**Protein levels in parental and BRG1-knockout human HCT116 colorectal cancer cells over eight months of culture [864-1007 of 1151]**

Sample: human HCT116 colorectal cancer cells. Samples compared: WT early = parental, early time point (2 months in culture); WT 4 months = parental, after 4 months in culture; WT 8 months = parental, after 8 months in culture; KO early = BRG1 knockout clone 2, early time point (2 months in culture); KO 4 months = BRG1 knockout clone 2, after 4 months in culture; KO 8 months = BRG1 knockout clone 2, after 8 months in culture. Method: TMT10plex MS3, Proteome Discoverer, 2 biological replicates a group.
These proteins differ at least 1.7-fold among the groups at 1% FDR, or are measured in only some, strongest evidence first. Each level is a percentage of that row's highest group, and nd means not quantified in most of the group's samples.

| Gene name | Protein id | Protein | WT early | WT 4 months | WT 8 months | KO early | KO 4 months | KO 8 months |
| --- | --- | --- | --- | --- | --- | --- | --- | --- |
| CLIP2 | Q9UDT6 | CAP-Gly domain-containing linker protein 2 | 67 | 56 | 58 | 100 | 90 | 74 |
| ADGRG6 | Q86SQ4 | Adhesion G-protein coupled receptor G6 | 66 | 61 | 59 | 55 | 70 | 100 |
| ZNF768 | Q9H5H4 | Zinc finger protein 768 | 91 | 97 | 100 | 89 | 64 | 53 |
| SH3RF1 | Q7Z6J0 | E3 ubiquitin-protein ligase SH3RF1 | 100 | 96 | 96 | 57 | 63 | 64 |
| EGFL7 | Q9UHF1 | Epidermal growth factor-like protein 7 | 98 | 90 | 100 | 56 | 64 | 58 |
| DYM | Q7RTS9 | Dymeclin | 75 | 77 | 73 | 50 | 73 | 100 |
| WWTR1 | Q9GZV5 | WW domain-containing transcription regulator protein 1 | 53 | 52 | 46 | 100 | 72 | 69 |
| SYNJ2 | O15056 | Synaptojanin-2 | 63 | 59 | 55 | 100 | 68 | 62 |
| GPC4 | O75487 | Glypican-4 | 35 | 60 | 27 | 100 | 48 | 27 |
| APAF1 | O14727 | Apoptotic protease-activating factor 1 | 47 | 45 | 44 | 100 | 65 | 55 |
| CRABP2 | P29373 | Cellular retinoic acid-binding protein 2 | 86 | 67 | 58 | 79 | 96 | 100 |
| PIK3R1 | P27986 | Phosphatidylinositol 3-kinase regulatory subunit alpha | 96 | 80 | 58 | 100 | 93 | 90 |
| EMP3 | P54852 | Epithelial membrane protein 3 | 61 | 66 | 51 | 100 | 90 | 84 |
| TSPAN14 | Q8NG11 | Tetraspanin-14 | 100 | 100 | 93 | 45 | 53 | 51 |
| PLEKHG3 | A1L390 | Pleckstrin homology domain-containing family G member 3 | 100 | 95 | 88 | 50 | 83 | 86 |
| TXNRD1 | Q16881 | Thioredoxin reductase 1, cytoplasmic | 64 | 63 | 55 | 87 | 75 | 100 |
| GADD45GIP1 | Q8TAE8 | Large ribosomal subunit protein mL64 | 88 | 85 | 100 | 52 | 79 | 78 |
| MCM10 | Q7L590 | Protein MCM10 homolog | 90 | 96 | 100 | 57 | 65 | 67 |
| MPP2 | Q14168 | MAGUK p55 subfamily member 2 | 58 | 58 | 53 | 84 | 91 | 100 |
| RADX | Q6NSI4 | RPA-related protein RADX | 100 | 96 | 91 | 49 | 42 | 64 |
| UBE2E3 | Q969T4 | Ubiquitin-conjugating enzyme E2 E3 | 54 | 59 | 69 | 100 | 82 | 89 |
| ZFYVE1 | Q9HBF4 | Zinc finger FYVE domain-containing protein 1 | 58 | 56 | 55 | 100 | 95 | 82 |
| CHST14 | Q8NCH0 | Carbohydrate sulfotransferase 14 | 58 | 56 | 51 | 86 | 90 | 100 |
| LAMP2 | P13473 | Lysosome-associated membrane glycoprotein 2 | 63 | 60 | 54 | 100 | 89 | 83 |
| UBE2S | Q16763 | Ubiquitin-conjugating enzyme E2 S | 76 | 75 | 67 | 53 | 74 | 100 |
| ZNHIT2 | Q9UHR6 | Zinc finger HIT domain-containing protein 2 | 84 | 84 | 100 | 49 | 56 | 68 |
| CPEB4 | Q17RY0 | Cytoplasmic polyadenylation element-binding protein 4 | 49 | 46 | 49 | 71 | 89 | 100 |
| NFIL3 | Q16649 | Nuclear factor interleukin-3-regulated protein | 81 | 96 | 100 | 57 | 54 | 38 |
| SLFN5 | Q08AF3 | Schlafen family member 5 | 57 | 55 | 59 | 100 | 75 | 58 |
| TRMT10A | Q8TBZ6 | tRNA methyltransferase 10 homolog A | 79 | 84 | 100 | 48 | 67 | 70 |
| C12orf60 | Q5U649 | Uncharacterized protein C12orf60 | 100 | 87 | 99 | 47 | 64 | 64 |
| FUNDC2 | Q9BWH2 | FUN14 domain-containing protein 2 | 80 | 70 | 57 | 89 | 100 | 96 |
| SELENOH | Q8IZQ5 | Selenoprotein H | 84 | 100 | 54 | 97 | 60 | 52 |
| SUV39H1 | O43463 | Histone-lysine N-methyltransferase SUV39H1 | 86 | 90 | 100 | 45 | 65 | 77 |
| KDM2B | Q8NHM5 | Lysine-specific demethylase 2B | 92 | 96 | 100 | 63 | 62 | 54 |
| ALG11 | Q2TAA5 | GDP-Man:Man(3)GlcNAc(2)-PP-Dol alpha-1,2-mannosyltransferase | 71 | 68 | 58 | 100 | 97 | 97 |
| TECPR1 | Q7Z6L1 | Tectonin beta-propeller repeat-containing protein 1 | 61 | 63 | 44 | 100 | 94 | 88 |
| IGSF3 | O75054 | Immunoglobulin superfamily member 3 | 59 | 61 | 53 | 100 | 77 | 72 |
| PDE2A | O00408 | cGMP-dependent 3',5'-cyclic phosphodiesterase | 42 | 82 | 100 | 75 | 86 | 77 |
| SS18 | Q15532 | Protein SSXT | 92 | 86 | 100 | 55 | 75 | 85 |
| PLA2G15 | Q8NCC3 | Lysosomal phospholipase A and acyltransferase | 59 | 56 | 52 | 87 | 93 | 100 |
| OSBPL10 | Q9BXB5 | Oxysterol-binding protein-related protein 10 | 63 | 64 | 53 | 73 | 86 | 100 |
| PAM | P19021 | Peptidyl-glycine alpha-amidating monooxygenase | 100 | 90 | 99 | 57 | 56 | 54 |
| NOPCHAP1 | Q8N5I9 | NOP protein chaperone 1 | 88 | 95 | 100 | 56 | 70 | 76 |
| PGS1 | Q32NB8 | CDP-diacylglycerol--glycerol-3-phosphate 3-phosphatidyltransferase, mitochondrial | 69 | 64 | 49 | 100 | 92 | 92 |
| SERPINB8 | P50452 | Serpin B8 | 64 | 64 | 50 | 90 | 100 | 90 |
| ID1 | P41134 | DNA-binding protein inhibitor ID-1 | 100 | 100 | 93 | 78 | 69 | 57 |
| KCTD12 | Q96CX2 | BTB/POZ domain-containing protein KCTD12 | 39 | 29 | 31 | 100 | 75 | 48 |
| STOM | P27105 | Stomatin | 100 | 85 | 83 | 37 | 71 | 68 |
| PTP4A1 | Q93096 | Protein tyrosine phosphatase type IVA 1 | 73 | 83 | 100 | 57 | 58 | 60 |
| MXRA7 | P84157 | Matrix-remodeling-associated protein 7 | 58 | 62 | 63 | 100 | 91 | 83 |
| MSLN | Q13421 | Mesothelin | 62 | 55 | 44 | 100 | 67 | 55 |
| AMPD3 | Q01432 | AMP deaminase 3 | 97 | 99 | 100 | 45 | 50 | 47 |
| PURB | Q96QR8 | Transcriptional regulator protein Pur-beta | 65 | 69 | 69 | 100 | 74 | 56 |
| ZNF48 | Q96MX3 | Zinc finger protein 48 | 96 | 100 | 95 | 80 | 66 | 57 |
| ACAA2 | P42765 | 3-ketoacyl-CoA thiolase, mitochondrial | 48 | 48 | 48 | 89 | 93 | 100 |
| PPP1R9A | Q9ULJ8 | Neurabin-1 | 57 | 61 | 52 | 100 | 73 | 57 |
| VWA5B2 | Q8N398 | von Willebrand factor A domain-containing protein 5B2 | 55 | 40 | 39 | 100 | 80 | 59 |
| PHF2 | O75151 | Lysine-specific demethylase PHF2 | 82 | 90 | 87 | 100 | 86 | 56 |
| ZNF516 | Q92618 | Zinc finger protein 516 | 33 | 63 | 62 | 50 | 61 | 100 |
| NPW | Q8N729 | Neuropeptide W | 100 | 91 | 89 | 51 | 52 | 64 |
| SLC7A11 | Q9UPY5 | Cystine/glutamate transporter | 97 | 100 | 76 | 75 | 57 | 62 |
| CEP112 | Q8N8E3 | Centrosomal protein of 112 kDa | 59 | 53 | 52 | 100 | 82 | 85 |
| BUB1 | O43683 | Mitotic checkpoint serine/threonine-protein kinase BUB1 | 94 | 100 | 96 | 53 | 75 | 84 |
| FKBP7 | Q9Y680 | Peptidyl-prolyl cis-trans isomerase FKBP7 | 43 | 40 | 48 | 100 | 59 | 52 |
| TMED3 | Q9Y3Q3 | Transmembrane emp24 domain-containing protein 3 | 100 | 90 | 80 | 76 | 69 | 55 |
| ERICH5 | Q6P6B1 | Glutamate-rich protein 5 | 55 | 61 | 71 | 98 | 100 | 94 |
| CFAP97 | Q9P2B7 | Cilia- and flagella-associated protein 97 | 88 | 91 | 100 | 57 | 57 | 64 |
| SNTB1 | Q13884 | Beta-1-syntrophin | 59 | 100 | 58 | 82 | 49 | 83 |
| CYBC1 | Q9BQA9 | Cytochrome b-245 chaperone 1 | 63 | 53 | 54 | 100 | 86 | 87 |
| SKI | P12755 | Ski oncogene | 100 | 92 | 97 | 73 | 76 | 57 |
| TP53I11 | O14683 | Tumor protein p53-inducible protein 11 | 55 | 60 | 58 | 100 | 92 | 89 |
| SHB | Q15464 | SH2 domain-containing adapter protein B | 100 | 93 | 84 | 54 | 52 | 56 |
| OGDHL | Q9ULD0 | 2-oxoglutarate dehydrogenase-like, mitochondrial | 48 | 50 | 56 | 100 | 67 | 53 |
| ACOT11 | Q8WXI4 | Acyl-coenzyme A thioesterase 11 | 82 | 83 | 100 | 56 | 67 | 55 |
| SKA1 | Q96BD8 | SKA complex subunit 1 | 64 | 67 | 64 | 56 | 83 | 100 |
| SYTL1 | Q8IYJ3 | Synaptotagmin-like protein 1 | 63 | 70 | 77 | 100 | 84 | 50 |
| ACSS2 | Q9NR19 | Acetyl-coenzyme A synthetase, cytoplasmic | 58 | 62 | 58 | 100 | 68 | 55 |
| RFT1 | Q96AA3 | Man(5)GlcNAc(2)-PP-dolichol translocation protein RFT1 | 100 | 80 | 47 | 69 | 70 | 67 |
| RBPMS2 | Q6ZRY4 | RNA-binding protein with multiple splicing 2 | 52 | 55 | 53 | 96 | 86 | 100 |
| TEX30 | Q5JUR7 | Testis-expressed protein 30 | 79 | 82 | 100 | 52 | 61 | 67 |
| DUS1L | Q6P1R4 | tRNA-dihydrouridine(16/17) synthase [NAD(P)(+)]-like | 96 | 91 | 100 | 56 | 64 | 56 |
| DTX3L | Q8TDB6 | E3 ubiquitin-protein ligase DTX3L | 65 | 57 | 57 | 96 | 99 | 100 |
| AUH | Q13825 | Methylglutaconyl-CoA hydratase, mitochondrial | 100 | 96 | 86 | 72 | 64 | 57 |
| SH2D3A | Q9BRG2 | SH2 domain-containing protein 3A | 95 | 100 | 89 | 52 | 70 | 72 |
| RAB4B | P61018 | Ras-related protein Rab-4B | 42 | 47 | 47 | 79 | 85 | 100 |
| LCP1 | P13796 | Plastin-2 | 53 | 48 | 43 | 39 | 100 | 93 |
| FARP1 | Q9Y4F1 | FERM, ARHGEF and pleckstrin domain-containing protein 1 | 56 | 57 | 52 | 100 | 75 | 76 |
| CHKA | P35790 | Choline kinase alpha | 78 | 89 | 100 | 50 | 55 | 61 |
| TESC | Q96BS2 | Calcineurin B homologous protein 3 | 58 | 62 | 56 | 65 | 73 | 100 |
| GLI2 | P10070 | Zinc finger protein GLI2 | 65 | 57 | 35 | 100 | 69 | 71 |
| AP4E1 | Q9UPM8 | AP-4 complex subunit epsilon-1 | 58 | 59 | 58 | 78 | 88 | 100 |
| DSG2 | Q14126 | Desmoglein-2 | 98 | 100 | 91 | 57 | 85 | 89 |
| GPCPD1 | Q9NPB8 | Glycerophosphocholine phosphodiesterase GPCPD1 | 91 | 97 | 100 | 61 | 68 | 57 |
| STMN3 | Q9NZ72 | Stathmin-3 | 100 | 92 | 63 | 82 | 79 | 58 |
| SLC67A1 | Q96BI1 | Solute carrier family 67 member A1 | 68 | 63 | 55 | 100 | 88 | 69 |
| SPINT2 | O43291 | Kunitz-type protease inhibitor 2 | 100 | 95 | 89 | 57 | 88 | 88 |
| ITPRIP | Q8IWB1 | Inositol 1,4,5-trisphosphate receptor-interacting protein | 57 | 57 | 52 | 100 | 80 | 77 |
| CDC6 | Q99741 | Cell division control protein 6 homolog | 86 | 92 | 91 | 57 | 74 | 100 |
| PIK3CD | O00329 | Phosphatidylinositol 4,5-bisphosphate 3-kinase catalytic subunit delta isoform | 56 | 44 | 49 | 100 | 69 | 62 |
| CAMK4 | Q16566 | Calcium/calmodulin-dependent protein kinase type IV | 75 | 66 | 54 | 75 | 100 | 91 |
| PRAG1 | Q86YV5 | Inactive tyrosine-protein kinase PRAG1 | 59 | 56 | 48 | 100 | 96 | 79 |
| KIF2C | Q99661 | Kinesin-like protein KIF2C | 69 | 71 | 73 | 57 | 78 | 100 |
| EPG5 | Q9HCE0 | Ectopic P granules protein 5 homolog | 47 | 41 | 38 | 58 | 82 | 100 |
| SKIC2 | Q15477 | Superkiller complex protein 2 | 83 | 75 | 56 | 99 | 100 | 99 |
| TUBB3 | Q13509 | Tubulin beta-3 chain | 61 | 47 | 48 | 100 | 73 | 56 |
| GCLM | P48507 | Glutamate--cysteine ligase regulatory subunit | 61 | 61 | 53 | 59 | 73 | 100 |
| PALM3 | A6NDB9 | Paralemmin-3 | 49 | 45 | 45 | 100 | 97 | 97 |
| CLYBL | Q8N0X4 | Citramalyl-CoA lyase, mitochondrial | 69 | 69 | 64 | 100 | 69 | 52 |
| PECR | Q9BY49 | Peroxisomal trans-2-enoyl-CoA reductase | 43 | 52 | 43 | 100 | 86 | 81 |
| NAB2 | Q15742 | NGFI-A-binding protein 2 | 58 | 58 | 61 | 100 | 79 | 78 |
| EML3 | Q32P44 | Echinoderm microtubule-associated protein-like 3 | 91 | 79 | 57 | 100 | 89 | 92 |
| POLR3K | Q9Y2Y1 | DNA-directed RNA polymerase III subunit RPC10 | 100 | 92 | 93 | 48 | 64 | 62 |
| RASAL2 | Q9UJF2 | Ras GTPase-activating protein nGAP | 56 | 58 | 56 | 81 | 88 | 100 |
| PIAS2 | O75928 | E3 SUMO-protein ligase PIAS2 | 56 | 64 | 66 | 59 | 77 | 100 |
| RUFY3 | Q7L099 | Protein RUFY3 | 68 | 64 | 57 | 100 | 86 | 81 |
| PPRC1 | Q5VV67 | Peroxisome proliferator-activated receptor gamma coactivator-related protein 1 | 93 | 100 | 83 | 52 | 56 | 78 |
| CTIF | O43310 | CBP80/20-dependent translation initiation factor | 55 | 52 | 47 | 64 | 70 | 100 |
| DIXDC1 | Q155Q3 | Dixin | 55 | 54 | 44 | 68 | 83 | 100 |
| GBA2 | Q9HCG7 | Non-lysosomal glucosylceramidase | 52 | 57 | 58 | 100 | 84 | 87 |
| TOP1MT | Q969P6 | DNA topoisomerase I, mitochondrial | 89 | 85 | 76 | 100 | 65 | 52 |
| HGFAC | Q04756 | Hepatocyte growth factor activator serine protease | 51 | 52 | 39 | 50 | 85 | 100 |
| NPTXR | O95502 | Neuronal pentraxin receptor | 60 | 58 | 49 | 100 | 77 | 73 |
| PRKAG2 | Q9UGJ0 | 5'-AMP-activated protein kinase subunit gamma-2 | 61 | 51 | 49 | 85 | 91 | 100 |
| MT1E | P04732 | Metallothionein-1E | 91 | 99 | 100 | 86 | 68 | 45 |
| KLF5 | Q13887 | Krueppel-like factor 5 | 84 | 90 | 100 | 49 | 62 | 57 |
| SCRN2 | Q96FV2 | Secernin-2 | 85 | 69 | 52 | 100 | 85 | 73 |
| PKD2 | Q13563 | Polycystin-2 | 66 | 53 | 51 | 100 | 85 | 74 |
| LMO7 | Q8WWI1 | LIM domain only protein 7 | 56 | 62 | 66 | 100 | 86 | 84 |
| NPRL2 | Q8WTW4 | GATOR1 complex protein NPRL2 | 99 | 100 | 93 | 55 | 53 | 47 |
| SNCG | O76070 | Gamma-synuclein | 100 | 75 | 63 | 67 | 66 | 54 |
| SAP30L | Q9HAJ7 | Histone deacetylase complex subunit SAP30L | 58 | 49 | 52 | 100 | 66 | 57 |
| PPM1H | Q9ULR3 | Protein phosphatase 1H | 57 | 62 | 42 | 76 | 100 | 72 |
| NICOL1 | Q5BLP8 | NELL2-interacting cell ontogeny regulator 1 | 95 | 87 | 100 | 55 | 69 | 60 |
| RNASEL | Q05823 | 2-5A-dependent ribonuclease | 57 | 61 | 59 | 78 | 99 | 100 |
| DHRS11 | Q6UWP2 | Dehydrogenase/reductase SDR family member 11 | 57 | 61 | 69 | 100 | 97 | 81 |
| CADM4 | Q8NFZ8 | Cell adhesion molecule 4 | 67 | 65 | 57 | 100 | 75 | 58 |
| MTFR1L | Q9H019 | Mitochondrial fission regulator 1-like | 60 | 60 | 53 | 100 | 70 | 62 |
| PSAT1 | Q9Y617 | Phosphoserine aminotransferase | 94 | 100 | 91 | 72 | 58 | 57 |
| TRIM38 | O00635 | E3 ubiquitin-protein ligase TRIM38 | 100 | 78 | 60 | 89 | 83 | 50 |
| TIA1 | P31483 | Cytotoxic granule associated RNA binding protein TIA1 | 61 | 57 | 57 | 100 | 75 | 66 |
| PLGRKT | Q9HBL7 | Plasminogen receptor (KT) | 58 | 56 | 54 | 100 | 83 | 70 |
| KBTBD2 | Q8IY47 | Kelch repeat and BTB domain-containing protein 2 | 58 | 65 | 57 | 100 | 77 | 88 |
| MYL9 | P24844 | Myosin regulatory light polypeptide 9 | 57 | 53 | 56 | 82 | 100 | 71 |